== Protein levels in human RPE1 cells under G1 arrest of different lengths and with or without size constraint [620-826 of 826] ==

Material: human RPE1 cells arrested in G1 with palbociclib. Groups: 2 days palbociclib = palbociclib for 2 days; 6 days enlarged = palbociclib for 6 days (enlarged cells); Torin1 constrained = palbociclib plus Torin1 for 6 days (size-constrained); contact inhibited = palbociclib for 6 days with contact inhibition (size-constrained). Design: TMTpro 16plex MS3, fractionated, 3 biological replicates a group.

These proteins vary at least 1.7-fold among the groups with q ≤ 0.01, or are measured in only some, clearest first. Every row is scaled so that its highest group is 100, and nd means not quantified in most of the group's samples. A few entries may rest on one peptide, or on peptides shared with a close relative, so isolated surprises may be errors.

symbol	accession	description	2 days palbociclib	6 days enlarged	Torin1 constrained	contact inhibited
LAMP1	P11279	Lysosome-associated membrane glycoprotein 1	54	83	86	100
DCAF16	Q9NXF7	DDB1- and CUL4-associated factor 16	61	70	100	55
ABHD12	Q8N2K0	Lysophosphatidylserine lipase ABHD12	74	100	55	72
TMX4	Q9H1E5	Thioredoxin-related transmembrane protein 4	56	63	67	100
GRN	P28799	Progranulin	55	71	78	100
ARL8A	Q96BM9	ADP-ribosylation factor-like protein 8A	38	45	100	59
CRELD2	Q6UXH1	Protein disulfide isomerase CRELD2	61	65	55	100
MT1X	P80297	Metallothionein-1X	56	61	100	48
ZCCHC8	Q6NZY4	Zinc finger CCHC domain-containing protein 8	48	65	100	67
SRSF4	Q08170	Serine/arginine-rich splicing factor 4	66	46	88	100
NPEPL1	Q8NDH3	Probable aminopeptidase NPEPL1	56	88	79	100
ANKRD1	Q15327	Ankyrin repeat domain-containing protein 1	52	82	47	100
BBS5	Q8N3I7	BBSome complex member BBS5	55	77	92	100
NOTCH3	Q9UM47	Neurogenic locus notch homolog protein 3	79	90	100	54
LTBP1	Q14766	Latent-transforming growth factor beta-binding protein 1	36	45	85	100
WWC3	Q9ULE0	Protein WWC3	43	69	100	72
CHML	P26374	Rab proteins geranylgeranyltransferase component A 2	99	100	47	53
MXRA7	P84157	Matrix-remodeling-associated protein 7	82	100	57	95
TRMT1L	Q7Z2T5	tRNA (guanine(27)-N(2))-dimethyltransferase	92	52	100	63
NAIP	Q13075	Baculoviral IAP repeat-containing protein 1	39	67	69	100
MGST1	P10620	Microsomal glutathione S-transferase 1	82	100	68	56
DHRS9	Q9BPW9	Dehydrogenase/reductase SDR family member 9	53	77	57	100
H4C1	P62805	Histone H4	69	53	100	81
SERF2	P84101	Small EDRK-rich factor 2	66	57	100	89
TGFB2	P61812	Transforming growth factor beta-2 proprotein	53	68	83	100
BCAS3	Q9H6U6	BCAS3 microtubule associated cell migration factor	57	96	93	100
NUCB1	Q02818	Nucleobindin-1	43	52	82	100
PPP2R1B	P30154	Serine/threonine-protein phosphatase 2A 65 kDa regulatory subunit A beta isoform	100	86	52	71
DNAJC1	Q96KC8	DnaJ homolog subfamily C member 1	84	97	57	100
TMA16	Q96EY4	Translation machinery-associated protein 16	93	56	100	82
ACAD11	Q709F0	Acyl-CoA dehydrogenase family member 11	62	100	57	61
NIBAN1	Q9BZQ8	Protein Niban 1	80	100	81	50
TSHZ1	Q6ZSZ6	Teashirt homolog 1	43	75	100	79
AMOTL1	Q8IY63	Angiomotin-like protein 1	53	74	93	100
EPHB2	P29323	Ephrin type-B receptor 2	100	62	91	50
COX15	Q7KZN9	Heme A synthase COX15	100	75	82	54
DNAH5	Q8TE73	Dynein axonemal heavy chain 5	55	59	63	100
B4GALT4	O60513	Beta-1,4-galactosyltransferase 4	57	79	64	100
ITPK1	Q13572	Inositol-tetrakisphosphate 1-kinase	76	100	55	64
OSBPL2	Q9H1P3	Oxysterol-binding protein-related protein 2	100	90	45	56
FBXL2	Q9UKC9	F-box/LRR-repeat protein 2	79	100	56	63
FAR1	Q8WVX9	Fatty acyl-CoA reductase 1	100	55	61	72
GPC1	P35052	Glypican-1	78	74	43	100
VAMP2	P63027	Vesicle-associated membrane protein 2	56	89	100	86
TTYH3	Q9C0H2	Protein tweety homolog 3	100	61	60	50
CEP295	Q9C0D2	Centrosomal protein of 295 kDa	100	53	60	59
POLD3	Q15054	DNA polymerase delta subunit 3	100	60	34	42
CAV2	P51636	Caveolin-2	54	61	87	100
ZNF703	Q9H7S9	Zinc finger protein 703	45	37	39	100
ARPIN	Q7Z6K5	Arpin	84	51	100	92
FOXG1	P55316	Forkhead box protein G1	88	34	100	85
LEMD2	Q8NC56	LEM domain-containing protein 2	52	67	75	100
SEPTIN6	Q14141	Septin-6	43	72	42	100
ISOC2	Q96AB3	Isochorismatase domain-containing protein 2	47	75	75	100
TEX264	Q9Y6I9	Testis-expressed protein 264	100	82	72	56
WDHD1	O75717	WD repeat and HMG-box DNA-binding protein 1	100	77	48	47
KDELR1	P24390	ER lumen protein-retaining receptor 1	77	100	43	95
DHFR2	Q86XF0	Dihydrofolate reductase 2, mitochondrial	98	100	54	76
ZBTB38	Q8NAP3	Zinc finger and BTB domain-containing protein 38	67	48	100	65
NR3C1	P04150	Glucocorticoid receptor	79	56	100	92
PSTPIP2	Q9H939	Proline-serine-threonine phosphatase-interacting protein 2	51	80	66	100
MFSD10	Q14728	Major facilitator superfamily domain-containing protein 10	57	74	96	100
ATPAF1	Q5TC12	ATP synthase mitochondrial F1 complex assembly factor 1	96	45	100	55
PNKP	Q96T60	Bifunctional polynucleotide phosphatase/kinase	57	89	100	89
STOM	P27105	Stomatin	98	100	58	61
AP1S2	P56377	AP-1 complex subunit sigma-2	72	44	36	100
SPDL1	Q96EA4	Protein Spindly	100	61	42	57
MRTFB	Q9ULH7	Myocardin-related transcription factor B	100	61	39	65
ZKSCAN1	P17029	Zinc finger protein with KRAB and SCAN domains 1	69	35	100	77
PLA2R1	Q13018	Secretory phospholipase A2 receptor	52	66	41	100
WBP4	O75554	WW domain-binding protein 4	100	43	64	53
ADAMTS1	Q9UHI8	A disintegrin and metalloproteinase with thrombospondin motifs 1	77	68	35	100
NDEL1	Q9GZM8	Nuclear distribution protein nudE-like 1	44	49	71	100
VWA3B	Q502W6	von Willebrand factor A domain-containing protein 3B	100	78	76	54
RYBP	Q8N488	RING1 and YY1-binding protein	61	49	77	100
TGFBRAP1	Q8WUH2	Transforming growth factor-beta receptor-associated protein 1	57	88	100	83
ORMDL2	Q53FV1	ORM1-like protein 2	100	87	53	53
STK17B	O94768	Serine/threonine-protein kinase 17B	50	54	79	100
ELP6	Q0PNE2	Elongator complex protein 6	90	100	49	72
RASGRF2	O14827	Ras-specific guanine nucleotide-releasing factor 2	45	63	89	100
COQ5	Q5HYK3	2-methoxy-6-polyprenyl-1,4-benzoquinol methylase, mitochondrial	58	45	100	53
FAM167A	Q96KS9	Protein FAM167A	46	68	100	67
C19orf53	Q9UNZ5	Leydig cell tumor 10 kDa protein homolog	88	55	100	91
CCDC80	Q76M96	Coiled-coil domain-containing protein 80	57	80	87	100
CLN6	Q9NWW5	Ceroid-lipofuscinosis neuronal protein 6	100	91	75	47
CTSL	P07711	Procathepsin L	60	57	100	94
YIF1A	O95070	Protein YIF1A	52	68	62	100
CHMP4C	Q96CF2	Charged multivesicular body protein 4c	89	100	39	53
ADISSP	Q9GZN8	Adipose-secreted signaling protein	95	100	76	57
JPH2	Q9BR39	Junctophilin-2	54	52	45	100
HPS5	Q9UPZ3	BLOC-2 complex member HPS5	37	45	100	64
TOE1	Q96GM8	Target of EGR1 protein 1	100	50	50	58
RIF1	Q5UIP0	Telomere-associated protein RIF1	100	55	72	70
RNASEH2B	Q5TBB1	Ribonuclease H2 subunit B	94	52	100	56
EPN2	O95208	Epsin-2	53	39	62	100
AGPAT4	Q9NRZ5	1-acyl-sn-glycerol-3-phosphate acyltransferase delta	72	64	45	100
SP110	Q9HB58	Sp110 nuclear body protein	77	100	51	60
HDAC6	Q9UBN7	Protein deacetylase HDAC6	77	57	75	100
MORF4L1	Q9UBU8	Mortality factor 4-like protein 1	73	44	74	100
PUM2	Q8TB72	Pumilio homolog 2	93	51	100	83
MBOAT2	Q6ZWT7	Membrane-bound glycerophospholipid O-acyltransferase 2	70	100	52	72
DENND4C	Q5VZ89	DENN domain-containing protein 4C	52	64	100	85
HAUS8	Q9BT25	HAUS augmin-like complex subunit 8	100	95	49	56
C8orf82	Q6P1X6	UPF0598 protein C8orf82	53	58	100	77
GCOM2	Q9BZD3		61	48	83	100
SMIM7	Q9BQ49	Small integral membrane protein 7	51	81	46	100
CHCHD5	Q9BSY4	Coiled-coil-helix-coiled-coil-helix domain-containing protein 5	76	36	100	52
CDK2AP1	O14519	Cyclin-dependent kinase 2-associated protein 1	92	47	100	81
HS1BP3	Q53T59	HCLS1-binding protein 3	63	57	100	79
TWSG1	Q9GZX9	Twisted gastrulation protein homolog 1	70	100	48	86
CACNG6	Q9BXT2	Voltage-dependent calcium channel gamma-6 subunit	55	60	66	100
WDR55	Q9H6Y2	WD repeat-containing protein 55	100	71	71	56
PIBF1	Q8WXW3	Progesterone-induced-blocking factor 1	69	50	100	93
YJU2	Q9BW85	Splicing factor YJU2	100	55	82	97
LRRC1	Q9BTT6	Leucine-rich repeat-containing protein 1	54	58	85	100
SPRED1	Q7Z699	Sprouty-related, EVH1 domain-containing protein 1	49	63	100	71
GLIPR1	P48060	Glioma pathogenesis-related protein 1	89	100	56	57
MAGI1	Q96QZ7	Membrane-associated guanylate kinase, WW and PDZ domain-containing protein 1	58	90	77	100
FAM210A	Q96ND0	Protein FAM210A	54	100	65	49
RAB27B	O00194	Ras-related protein Rab-27B	78	77	100	57
DAGLB	Q8NCG7	Diacylglycerol lipase-beta	96	100	54	68
AGFG2	O95081	Arf-GAP domain and FG repeat-containing protein 2	100	79	55	77
POLR2M	P0CAP2	DNA-directed RNA polymerase II subunit GRINL1A	61	48	83	100
FOSL2	P15408	Fos-related antigen 2	100	49	88	81
SELENOS	Q9BQE4	Selenoprotein S	47	71	90	100
SLC25A40	Q8TBP6	Mitochondrial glutathione transporter SLC25A40	51	72	100	89
PCCA	P05165	Propionyl-CoA carboxylase alpha chain, mitochondrial	80	56	99	100
SLC44A1	Q8WWI5	Choline transporter-like protein 1	68	55	61	100
HEMK2	Q9Y5N5	Methyltransferase HEMK2	77	70	100	50
C1GALT1	Q9NS00	Glycoprotein-N-acetylgalactosamine 3-beta-galactosyltransferase 1	100	96	58	78
IDUA	P35475	Alpha-L-iduronidase	87	76	46	100
MAX	P61244	Protein max	71	56	100	89
KLC4	Q9NSK0	Kinesin light chain 4	57	55	72	100
C5orf24	Q7Z6I8	UPF0461 protein C5orf24	63	53	100	96
MTRR	Q9UBK8	Methionine synthase reductase	100	89	56	68
ORAI1	Q96D31	Calcium release-activated calcium channel protein 1	91	100	56	55
UHRF2	Q96PU4	E3 ubiquitin-protein ligase UHRF2	59	52	100	72
SPNS1	Q9H2V7	Protein spinster homolog 1	65	43	65	100
SP1	P08047	Transcription factor Sp1	82	57	100	87
CA13	Q8N1Q1	Carbonic anhydrase 13	79	100	52	74
ZNF668	Q96K58	Zinc finger protein 668	100	43	85	55
ACSS3	Q9H6R3	Acyl-CoA synthetase short-chain family member 3, mitochondrial	50	100	72	85
FAT4	Q6V0I7	Protocadherin Fat 4	86	52	100	49
SYF2	O95926	Pre-mRNA-splicing factor SYF2	84	55	94	100
CAMKMT	Q7Z624	Calmodulin-lysine N-methyltransferase	100	92	49	76
TIMM9	Q9Y5J7	Mitochondrial import inner membrane translocase subunit Tim9	59	55	100	58
SIRT5	Q9NXA8	NAD-dependent protein deacylase sirtuin-5, mitochondrial	55	85	100	81
NDOR1	Q9UHB4	NADPH-dependent diflavin oxidoreductase 1	100	72	53	57
UNG	P13051	Uracil-DNA glycosylase	100	72	91	46
SLC4A7	Q9Y6M7	Sodium bicarbonate cotransporter 3	76	68	55	100
PDCD2L	Q9BRP1	Programmed cell death protein 2-like	100	51	47	65
FAM8A1	Q9UBU6	Protein FAM8A1	56	79	100	91
FRMD4A	Q9P2Q2	FERM domain-containing protein 4A	99	56	91	100
FOXS1	O43638	Forkhead box protein S1	66	51	91	100
CYBC1	Q9BQA9	Cytochrome b-245 chaperone 1	57	65	62	100
ADGRL2	O95490	Adhesion G protein-coupled receptor L2	50	82	74	100
GMPR	P36959	GMP reductase 1	99	100	56	61
CD58	P19256	Lymphocyte function-associated antigen 3	52	68	77	100
TPST2	O60704	Protein-tyrosine sulfotransferase 2	59	100	48	71
MTSS2	Q765P7	Protein MTSS 2	100	82	49	98
RABL2A	Q9UBK7	Rab-like protein 2A	57	55	100	77
PSMG2	Q969U7	Proteasome assembly chaperone 2	100	91	75	56
NOL8	Q76FK4	Nucleolar protein 8	83	58	100	77
ABCB10	Q9NRK6	ATP-binding cassette sub-family B member 10, mitochondrial	100	88	72	52
ARL2BP	Q9Y2Y0	ADP-ribosylation factor-like protein 2-binding protein	85	100	57	72
CWC27	Q6UX04	Spliceosome-associated protein CWC27 homolog	100	48	66	61
LPCAT4	Q643R3	Lysophospholipid acyltransferase LPCAT4	51	100	58	58
TTF2	Q9UNY4	Transcription termination factor 2	100	75	50	59
NARS2	Q96I59	Asparaginyl-tRNA synthetase	68	55	100	62
ANGEL2	Q5VTE6	Protein angel homolog 2	66	47	100	73
STX2	P32856	Syntaxin-2	48	66	100	94
ACOT8	O14734	Acyl-coenzyme A thioesterase 8	49	55	100	48
NKTR	P30414	NK-tumor recognition protein	100	47	66	65
SFXN4	Q6P4A7	Sideroflexin-4	69	52	100	51
PLK2	Q9NYY3	Serine/threonine-protein kinase PLK2	66	53	74	100
CEP112	Q8N8E3	Centrosomal protein of 112 kDa	96	100	56	54
INPP5F	Q9Y2H2	Phosphatidylinositide phosphatase SAC2	57	64	100	76
CCDC90B	Q9GZT6	Coiled-coil domain-containing protein 90B, mitochondrial	53	75	100	65
PBLD	P30039	Phenazine biosynthesis-like domain-containing protein	61	100	57	74
E2F4	Q16254	Transcription factor E2F4	100	54	89	77
NGDN	Q8NEJ9	Neuroguidin	78	54	100	69
CDC42EP2	O14613	Cdc42 effector protein 2	54	67	100	61
CHST3	Q7LGC8	Carbohydrate sulfotransferase 3	54	70	57	100
C1orf50	Q9BV19	Uncharacterized protein C1orf50	73	100	63	55
YRDC	Q86U90	Threonylcarbamoyl-AMP synthase	87	52	100	96
SDR39U1	Q9NRG7	Epimerase family protein SDR39U1	56	89	100	87
LYRM2	Q9NU23	LYR motif-containing protein 2	100	70	63	57
ACVR1	Q04771	Activin receptor type-1	64	58	90	100
TMEM179B	Q7Z7N9	Transmembrane protein 179B	81	100	55	59
APBB2	Q92870	Amyloid beta precursor protein binding family B member 2	55	92	100	88
CPM	P14384	Carboxypeptidase M	54	100	86	89
SEC11C	Q9BY50	Signal peptidase complex catalytic subunit SEC11C	67	60	100	56
SLC17A5	Q9NRA2	Sialin	54	70	100	96
MTERF3	Q96E29	Transcription termination factor 3, mitochondrial	100	55	67	57
MIDEAS	Q6PJG2	Mitotic deacetylase-associated SANT domain protein	79	57	100	70
RHBDF1	Q96CC6	Inactive rhomboid protein 1	56	97	69	100
MPP1	Q00013	55 kDa erythrocyte membrane protein	95	100	76	53
ARL6	Q9H0F7	ADP-ribosylation factor-like protein 6	90	100	53	100
RCOR3	Q9P2K3	REST corepressor 3	73	54	100	73
AGO3	Q9H9G7	Protein argonaute-3	54	78	100	98
NSUN5P2	Q63ZY6	Putative methyltransferase NSUN5C	100	54	96	57
WDCP	Q9H6R7	WD repeat and coiled-coil-containing protein	94	100	56	80
ACSF2	Q96CM8	Medium-chain acyl-CoA ligase ACSF2, mitochondrial	56	70	68	100
MTA3	Q9BTC8	Metastasis-associated protein MTA3	100	58	70	67
USP30	Q70CQ3	Ubiquitin carboxyl-terminal hydrolase 30	99	100	62	57
CDKN2AIPNL	Q96HQ2	CDKN2AIP N-terminal-like protein	100	56	80	77
UBR7	Q8N806	Putative E3 ubiquitin-protein ligase UBR7	100	58	74	62